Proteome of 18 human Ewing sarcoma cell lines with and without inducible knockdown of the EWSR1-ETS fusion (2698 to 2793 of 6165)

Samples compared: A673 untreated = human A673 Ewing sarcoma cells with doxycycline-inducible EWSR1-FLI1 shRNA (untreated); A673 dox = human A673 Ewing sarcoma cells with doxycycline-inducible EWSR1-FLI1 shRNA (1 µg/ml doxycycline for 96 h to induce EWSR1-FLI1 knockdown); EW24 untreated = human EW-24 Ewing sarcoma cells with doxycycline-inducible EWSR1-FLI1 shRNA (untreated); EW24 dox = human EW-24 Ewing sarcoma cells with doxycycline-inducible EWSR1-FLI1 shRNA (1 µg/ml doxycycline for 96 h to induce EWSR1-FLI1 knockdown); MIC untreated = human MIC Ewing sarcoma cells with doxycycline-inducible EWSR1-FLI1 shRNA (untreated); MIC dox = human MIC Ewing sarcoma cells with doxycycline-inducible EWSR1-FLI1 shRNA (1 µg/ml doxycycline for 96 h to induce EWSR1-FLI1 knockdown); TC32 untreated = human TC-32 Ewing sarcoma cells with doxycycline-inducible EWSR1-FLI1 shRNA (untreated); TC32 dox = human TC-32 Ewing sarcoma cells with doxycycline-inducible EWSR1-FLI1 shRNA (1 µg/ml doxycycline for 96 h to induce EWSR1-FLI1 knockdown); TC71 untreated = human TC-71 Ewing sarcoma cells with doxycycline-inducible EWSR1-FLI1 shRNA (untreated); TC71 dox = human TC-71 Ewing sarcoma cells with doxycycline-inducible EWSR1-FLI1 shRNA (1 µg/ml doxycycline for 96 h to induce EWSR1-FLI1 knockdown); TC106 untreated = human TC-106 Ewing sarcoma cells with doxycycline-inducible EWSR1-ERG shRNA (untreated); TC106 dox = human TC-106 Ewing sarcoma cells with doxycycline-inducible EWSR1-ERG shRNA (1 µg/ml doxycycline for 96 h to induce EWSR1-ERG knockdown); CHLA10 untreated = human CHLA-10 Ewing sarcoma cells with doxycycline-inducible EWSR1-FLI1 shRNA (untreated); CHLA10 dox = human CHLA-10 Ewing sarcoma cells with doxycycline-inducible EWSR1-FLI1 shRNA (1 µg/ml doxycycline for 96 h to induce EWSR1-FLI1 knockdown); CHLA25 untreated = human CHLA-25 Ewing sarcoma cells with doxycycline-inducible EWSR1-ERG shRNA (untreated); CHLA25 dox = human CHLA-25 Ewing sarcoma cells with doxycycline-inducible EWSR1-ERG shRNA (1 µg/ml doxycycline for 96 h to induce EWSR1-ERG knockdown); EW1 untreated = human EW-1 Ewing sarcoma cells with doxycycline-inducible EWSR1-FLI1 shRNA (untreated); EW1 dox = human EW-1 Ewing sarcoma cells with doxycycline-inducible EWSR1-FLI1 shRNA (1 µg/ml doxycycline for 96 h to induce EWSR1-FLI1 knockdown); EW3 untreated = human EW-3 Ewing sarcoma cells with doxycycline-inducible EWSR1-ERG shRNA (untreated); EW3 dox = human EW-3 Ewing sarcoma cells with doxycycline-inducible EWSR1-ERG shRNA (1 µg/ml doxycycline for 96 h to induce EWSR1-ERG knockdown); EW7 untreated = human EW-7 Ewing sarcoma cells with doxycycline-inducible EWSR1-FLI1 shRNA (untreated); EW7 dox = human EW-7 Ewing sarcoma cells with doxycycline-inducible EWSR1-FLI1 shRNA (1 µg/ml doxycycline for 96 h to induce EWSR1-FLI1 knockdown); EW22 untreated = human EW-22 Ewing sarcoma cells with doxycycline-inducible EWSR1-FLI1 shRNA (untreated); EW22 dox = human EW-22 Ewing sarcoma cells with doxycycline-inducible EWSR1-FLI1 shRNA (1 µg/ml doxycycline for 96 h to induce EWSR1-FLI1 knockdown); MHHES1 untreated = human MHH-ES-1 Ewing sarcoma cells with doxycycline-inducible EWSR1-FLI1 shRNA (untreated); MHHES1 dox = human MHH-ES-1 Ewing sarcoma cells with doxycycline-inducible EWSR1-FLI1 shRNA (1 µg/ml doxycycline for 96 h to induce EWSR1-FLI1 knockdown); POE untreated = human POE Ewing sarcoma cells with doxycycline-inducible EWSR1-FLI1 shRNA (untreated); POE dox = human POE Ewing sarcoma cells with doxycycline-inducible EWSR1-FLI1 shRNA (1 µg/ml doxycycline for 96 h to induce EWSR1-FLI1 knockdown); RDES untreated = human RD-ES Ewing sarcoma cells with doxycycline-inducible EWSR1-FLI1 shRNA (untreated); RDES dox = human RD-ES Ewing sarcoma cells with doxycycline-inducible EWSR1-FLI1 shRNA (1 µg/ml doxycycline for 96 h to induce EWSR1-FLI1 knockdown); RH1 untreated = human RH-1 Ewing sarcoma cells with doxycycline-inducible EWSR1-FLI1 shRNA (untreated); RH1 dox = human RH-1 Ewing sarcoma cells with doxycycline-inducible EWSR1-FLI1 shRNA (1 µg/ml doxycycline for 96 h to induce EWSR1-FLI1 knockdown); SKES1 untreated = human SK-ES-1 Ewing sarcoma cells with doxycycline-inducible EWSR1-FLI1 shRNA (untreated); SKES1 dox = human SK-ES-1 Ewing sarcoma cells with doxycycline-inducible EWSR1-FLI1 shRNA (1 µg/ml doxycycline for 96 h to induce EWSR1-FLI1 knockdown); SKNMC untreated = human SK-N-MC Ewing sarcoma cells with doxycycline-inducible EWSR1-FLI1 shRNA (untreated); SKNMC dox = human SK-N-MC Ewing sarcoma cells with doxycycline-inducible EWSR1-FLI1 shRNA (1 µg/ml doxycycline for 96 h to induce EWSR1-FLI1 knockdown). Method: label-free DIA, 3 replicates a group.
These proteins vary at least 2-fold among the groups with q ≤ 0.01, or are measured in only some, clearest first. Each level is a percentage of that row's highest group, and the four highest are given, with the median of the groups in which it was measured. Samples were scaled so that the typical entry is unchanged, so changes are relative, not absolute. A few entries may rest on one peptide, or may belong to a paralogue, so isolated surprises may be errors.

COMM domain-containing protein 4 (COMMD4): EW1 untreated (100), EW1 dox (95), TC32 untreated (67), A673 untreated (64), median of 34 (44); Voltage-gated monoatomic cation channel TMEM109 (TMEM109): A673 dox (100), A673 untreated (90), EW1 dox (89), EW22 dox (86), median of 36 (51); Protein CutA (CUTA): EW7 dox (100), SKNMC dox (97), EW7 untreated (94), SKNMC untreated (92), median of 36 (48); Calpain small subunit 1 (CAPNS1): RDES dox (100), TC32 dox (85), A673 dox (80), TC32 untreated (78), median of 36 (36); Growth factor receptor-bound protein 2 (GRB2): EW24 dox (100), SKNMC untreated (83), SKES1 dox (82), EW24 untreated (79), median of 36 (41); Cold-inducible RNA-binding protein (CIRBP): CHLA10 untreated (100), CHLA10 dox (95), MHHES1 untreated (69), MHHES1 dox (68), median of 36 (49); Pre-B-cell leukemia transcription factor 3 (PBX3): MIC untreated (100), CHLA25 dox (91), MIC dox (88), CHLA10 untreated (77), median of 12 (62); Vacuolar protein sorting-associated protein 33B (VPS33B): POE untreated (100), POE dox (96), EW3 dox (77), CHLA25 dox (74), median of 36 (43); Palmitoyl-protein thioesterase ABHD10, mitochondrial (ABHD10): CHLA10 dox (100), CHLA10 untreated (84), SKES1 dox (82), EW3 untreated (81), median of 36 (50); B-cell receptor-associated protein 31 (BCAP31): CHLA25 dox (100), CHLA25 untreated (81), SKES1 untreated (78), SKES1 dox (69), median of 36 (33); Methionine aminopeptidase 1 (METAP1): EW7 untreated (100), TC32 untreated (86), EW7 dox (85), TC32 dox (84), median of 36 (46); Ribonuclease P protein subunit p29 (POP4): CHLA10 untreated (100), CHLA10 dox (100), EW3 dox (66), EW3 untreated (57), median of 36 (39); Negative elongation factor E (NELFE): RDES dox (100), POE untreated (100), POE dox (99), RDES untreated (93), median of 36 (62); Vascular endothelial zinc finger 1 (VEZF1): TC32 dox (100), TC32 untreated (68), A673 dox (14), A673 untreated (13), median of 12 (8); Unconventional myosin-Va (MYO5A): EW7 untreated (100), A673 untreated (92), A673 dox (91), RDES dox (88), median of 32 (45).
Ephrin type-B receptor 2 (EPHB2): EW22 dox (100), EW7 dox (99), EW22 untreated (69), CHLA10 untreated (62), median of 20 (24); Large ribosomal subunit protein uL1m (MRPL1): EW1 dox (100), EW1 untreated (92), EW22 dox (91), EW22 untreated (90), median of 36 (54); Rab-like protein 6 (RABL6): CHLA25 dox (100), CHLA25 untreated (94), POE untreated (77), TC32 untreated (73), median of 36 (54); Xyloside xylosyltransferase 1 (XXYLT1): EW1 dox (100), A673 untreated (87), A673 dox (85), EW1 untreated (84), median of 22 (47); Phosphatidylinositol-3-phosphatase SAC1 (SACM1L): EW7 dox (100), EW7 untreated (97), TC106 untreated (95), MHHES1 untreated (61), median of 36 (38); Stromal interaction molecule 1 (STIM1): EW7 dox (100), EW7 untreated (84), EW1 dox (69), TC106 dox (69), median of 30 (36); Centromere protein V (CENPV): EW22 dox (100), EW3 dox (91), EW3 untreated (90), EW22 untreated (87), median of 28 (33); ATPase family AAA domain-containing protein 3B (ATAD3B): SKES1 untreated (100), SKES1 dox (92), TC71 untreated (83), TC71 dox (77), median of 36 (42); LRP chaperone MESD (MESD): POE dox (100), SKNMC dox (96), POE untreated (91), MHHES1 dox (88), median of 36 (58); Proteinase-activated receptor 1 (F2R): RDES dox (100), EW1 dox (61), RDES untreated (51), A673 dox (46), median of 12 (34); Transmembrane protein 205 (TMEM205): CHLA10 untreated (100), RH1 dox (97), TC106 dox (95), EW1 untreated (93), median of 36 (64); Putative lipid scramblase CLPTM1 (CLPTM1): TC106 untreated (100), TC106 dox (92), A673 untreated (82), A673 dox (77), median of 36 (50); Heparan sulfate 2-O-sulfotransferase 1 (HS2ST1): MHHES1 dox (100), EW24 dox (94), EW24 untreated (85), MHHES1 untreated (70), median of 36 (44); Integrin beta-2 (ITGB2): TC71 untreated (100), TC71 dox (67), CHLA25 dox (65), CHLA25 untreated (57), median of 8 (36); Profilin-2 (PFN2): TC71 dox (100), A673 dox (74), MIC untreated (71), MIC dox (69), median of 36 (50).
Peptidyl-prolyl cis-trans isomerase NIMA-interacting 4 (PIN4): RH1 dox (100), RH1 untreated (96), CHLA10 dox (91), CHLA10 untreated (90), median of 36 (47); Trans-Golgi network integral membrane protein 2 (TGOLN2): MHHES1 dox (100), RH1 untreated (89), A673 dox (88), RH1 dox (87), median of 36 (52); Vesicle-associated membrane protein-associated protein A (VAPA): MIC untreated (100), MIC dox (99), EW24 untreated (93), RDES dox (87), median of 36 (57); Inositol-tetrakisphosphate 1-kinase (ITPK1): EW22 dox (100), EW22 untreated (99), CHLA25 untreated (94), MHHES1 untreated (88), median of 28 (64); Deoxyribose-phosphate aldolase (DERA): CHLA25 dox (100), RH1 dox (81), CHLA25 untreated (77), RH1 untreated (72), median of 36 (51); Tetratricopeptide repeat protein 1 (TTC1): EW3 dox (100), EW3 untreated (87), SKNMC untreated (82), SKNMC dox (79), median of 36 (54); Mitochondrial dicarboxylate carrier (SLC25A10): SKES1 dox (100), SKES1 untreated (90), MIC dox (87), MIC untreated (85), median of 36 (47); Ubiquitin-conjugating enzyme E2 N (UBE2N): CHLA25 untreated (100), CHLA25 dox (90), EW7 dox (73), TC106 dox (71), median of 36 (44); Large ribosomal subunit protein uL14m (MRPL14): POE untreated (100), CHLA10 untreated (93), POE dox (78), CHLA10 dox (78), median of 36 (54); N-terminal Xaa-Pro-Lys N-methyltransferase 1 (NTMT1): SKES1 dox (100), SKES1 untreated (98), RDES untreated (77), TC106 untreated (70), median of 36 (47); 2-oxoadipate dehydrogenase complex component E1 (DHTKD1): TC32 untreated (100), POE untreated (85), TC32 dox (84), POE dox (80), median of 26 (36); Ribosome biogenesis protein WDR12 (WDR12): RDES untreated (100), RDES dox (100), TC106 dox (87), TC71 untreated (78), median of 36 (54); E3 ubiquitin-protein ligase UBR5 (UBR5): RH1 untreated (100), CHLA10 dox (95), RH1 dox (93), CHLA10 untreated (90), median of 36 (57); Kinesin-associated protein 3 (KIFAP3): MIC dox (100), MIC untreated (89), RH1 untreated (67), RDES dox (66), median of 24 (42); Cation-dependent mannose-6-phosphate receptor (M6PR): POE untreated (100), MIC dox (95), MIC untreated (93), POE dox (88), median of 36 (39).
Renin receptor (ATP6AP2): RDES dox (100), TC106 dox (100), RDES untreated (98), EW22 dox (97), median of 36 (62); Intercellular adhesion molecule 1 (ICAM1): CHLA25 untreated (100), MHHES1 untreated (84), CHLA25 dox (44), TC106 dox (40), median of 36 (24); Histone-binding protein RBBP7 (RBBP7): CHLA25 untreated (100), EW22 untreated (90), SKES1 untreated (83), SKES1 dox (83), median of 36 (44); Translocon-associated protein subunit gamma (SSR3): A673 dox (100), EW22 dox (89), EW1 dox (83), TC71 dox (77), median of 36 (54); Nucleolar complex protein 4 homolog (NOC4L): TC71 untreated (100), TC71 dox (87), EW1 untreated (86), EW1 dox (75), median of 36 (46); Elongin-A (ELOA): MHHES1 dox (100), EW22 dox (99), SKES1 dox (98), TC71 dox (95), median of 32 (73); UPF0538 protein C2orf76 (C2orf76): EW7 dox (100), EW7 untreated (98), RH1 untreated (80), RH1 dox (76), median of 22 (17); Chloride intracellular channel protein 1 (CLIC1): RDES dox (100), RDES untreated (72), A673 dox (51), MHHES1 dox (47), median of 36 (29); Small ribosomal subunit protein uS14m (MRPS14): EW3 dox (100), CHLA10 dox (100), EW3 untreated (86), CHLA10 untreated (81), median of 36 (48); Anion exchange protein 2 (SLC4A2): RH1 untreated (100), RH1 dox (93), EW22 untreated (79), CHLA25 dox (69), median of 22 (43); Tissue alpha-L-fucosidase (FUCA1): EW22 dox (100), SKNMC untreated (91), EW7 dox (83), SKNMC dox (82), median of 30 (42); Replication factor C subunit 3 (RFC3): EW1 untreated (100), EW1 dox (82), TC106 untreated (77), MIC untreated (73), median of 36 (52); Procollagen galactosyltransferase 1 (COLGALT1): EW22 dox (100), EW22 untreated (75), RDES untreated (74), RDES dox (71), median of 36 (48); Serine/threonine-protein phosphatase 4 regulatory subunit 3A (PPP4R3A): MIC dox (100), MIC untreated (94), CHLA25 dox (65), EW3 dox (62), median of 36 (35); Glutamate--cysteine ligase catalytic subunit (GCLC): RDES dox (100), RDES untreated (95), TC32 dox (81), MHHES1 dox (78), median of 36 (42).
Pescadillo homolog (PES1): TC106 untreated (100), TC106 dox (90), TC71 untreated (83), EW1 dox (79), median of 36 (53); MAX gene-associated protein (MGA): TC71 untreated (100), EW22 dox (87), TC71 dox (84), EW22 untreated (84), median of 36 (44); Opioid growth factor receptor (OGFR): EW7 untreated (100), EW7 dox (88), RH1 dox (57), RH1 untreated (53), median of 36 (35); Zinc finger C3H1 domain-containing protein (ZFC3H1): RH1 dox (100), RH1 untreated (97), POE dox (90), POE untreated (82), median of 30 (47); Damage-control phosphatase ARMT1 (ARMT1): TC71 untreated (100), SKES1 untreated (88), TC71 dox (80), SKNMC dox (75), median of 36 (46); Glia maturation factor beta (GMFB): EW3 dox (100), TC106 dox (99), EW7 dox (82), RDES dox (70), median of 36 (38); Glucose-6-phosphate exchanger SLC37A4 (SLC37A4): SKNMC untreated (100), SKNMC dox (83), POE untreated (66), POE dox (48), median of 14 (29); SWI/SNF-related matrix-associated actin-dependent regulator of chromatin subfamily D member 2 (SMARCD2): EW3 dox (100), TC71 dox (93), EW7 untreated (89), TC71 untreated (81), median of 36 (46); Exocyst complex component 3 (EXOC3): EW22 dox (100), EW22 untreated (86), EW1 dox (84), EW1 untreated (81), median of 32 (43); ESF1 homolog (ESF1): EW1 untreated (100), TC71 untreated (91), EW1 dox (77), EW24 untreated (72), median of 36 (41); Zinc finger CCCH domain-containing protein 11A (ZC3H11A): MHHES1 untreated (100), MHHES1 dox (94), RDES untreated (71), EW3 untreated (71), median of 36 (44); Small ribosomal subunit protein mS35 (MRPS35): TC71 untreated (100), TC71 dox (85), RH1 dox (71), SKES1 dox (71), median of 36 (46); ADP-dependent glucokinase (ADPGK): EW22 dox (100), RDES dox (88), EW1 dox (82), TC106 dox (80), median of 36 (59); Reticulon-4 (RTN4): RDES dox (100), A673 dox (72), RDES untreated (60), CHLA25 dox (50), median of 36 (32); Ubiquitin-conjugating enzyme E2 Q1 (UBE2Q1): TC32 untreated (100), EW22 untreated (96), TC32 dox (88), EW22 dox (86), median of 34 (43).
EKC/KEOPS complex subunit LAGE3 (LAGE3): CHLA25 untreated (100), CHLA25 dox (92), MIC dox (76), MIC untreated (73), median of 36 (55); Microtubule-associated protein 1S (MAP1S): TC106 dox (100), CHLA25 untreated (79), CHLA10 dox (76), CHLA10 untreated (73), median of 36 (39); Interferon-induced protein with tetratricopeptide repeats 3 (IFIT3): MHHES1 dox (100), MHHES1 untreated (58), RDES untreated (56), CHLA10 untreated (52), median of 36 (38); Cytoplasmic dynein 1 light intermediate chain 1 (DYNC1LI1): RDES dox (100), A673 untreated (90), A673 dox (88), RDES untreated (79), median of 36 (47); Charged multivesicular body protein 3 (CHMP3): RDES untreated (100), TC32 dox (90), RDES dox (88), TC32 untreated (84), median of 36 (53); Phosphatidylinositol 5-phosphate 4-kinase type-2 gamma (PIP4K2C): EW7 dox (100), EW7 untreated (86), CHLA10 dox (70), CHLA25 dox (57), median of 36 (41); Replication protein A 70 kDa DNA-binding subunit (RPA1): MIC dox (100), MHHES1 untreated (98), SKNMC dox (98), MIC untreated (95), median of 36 (69); TBC1 domain family member 24 (TBC1D24): CHLA25 dox (100), CHLA25 untreated (86), EW22 untreated (83), EW22 dox (80), median of 24 (51); NADPH--cytochrome P450 reductase (POR): RH1 dox (100), RH1 untreated (98), CHLA10 dox (85), EW22 dox (80), median of 36 (39); Histone deacetylase 3 (HDAC3): EW22 untreated (100), EW22 dox (100), A673 untreated (94), A673 dox (91), median of 36 (49); Structural maintenance of chromosomes protein 4 (SMC4): RH1 untreated (100), A673 untreated (87), MIC dox (87), MIC untreated (86), median of 36 (47); Large ribosomal subunit protein mL62 (MRPL58): TC32 dox (100), TC32 untreated (95), RH1 dox (93), TC71 dox (93), median of 36 (57); Protein phosphatase 3 catalytic subunit alpha (PPP3CA): TC106 dox (100), EW7 untreated (94), EW1 dox (90), RDES dox (89), median of 36 (43); V-type proton ATPase subunit d 1 (ATP6V0D1): CHLA25 dox (100), EW3 dox (79), CHLA25 untreated (78), EW22 dox (77), median of 36 (47); Mediator of RNA polymerase II transcription subunit 15 (MED15): CHLA10 dox (100), CHLA10 untreated (98), MIC dox (75), MIC untreated (72), median of 34 (36).
Ubiquitin carboxyl-terminal hydrolase 5 (USP5): POE untreated (100), TC106 dox (99), POE dox (95), SKES1 dox (89), median of 36 (61); Multiple coagulation factor deficiency protein 2 (MCFD2): TC106 dox (100), EW1 dox (46), EW1 untreated (42), TC106 untreated (41), median of 28 (15); Liprin-alpha-1 (PPFIA1): MHHES1 untreated (100), TC32 untreated (96), POE untreated (96), A673 untreated (86), median of 36 (40); Structural maintenance of chromosomes flexible hinge domain-containing protein 1 (SMCHD1): MIC untreated (100), MIC dox (100), EW24 dox (71), EW24 untreated (61), median of 36 (34); Solute carrier family 12 member 6 (SLC12A6): TC32 untreated (100), TC32 dox (63), EW7 untreated (6), EW24 dox (6), median of 8 (6); Polyribonucleotide nucleotidyltransferase 1, mitochondrial (PNPT1): EW1 dox (100), EW1 untreated (83), MHHES1 dox (81), TC71 untreated (79), median of 36 (38).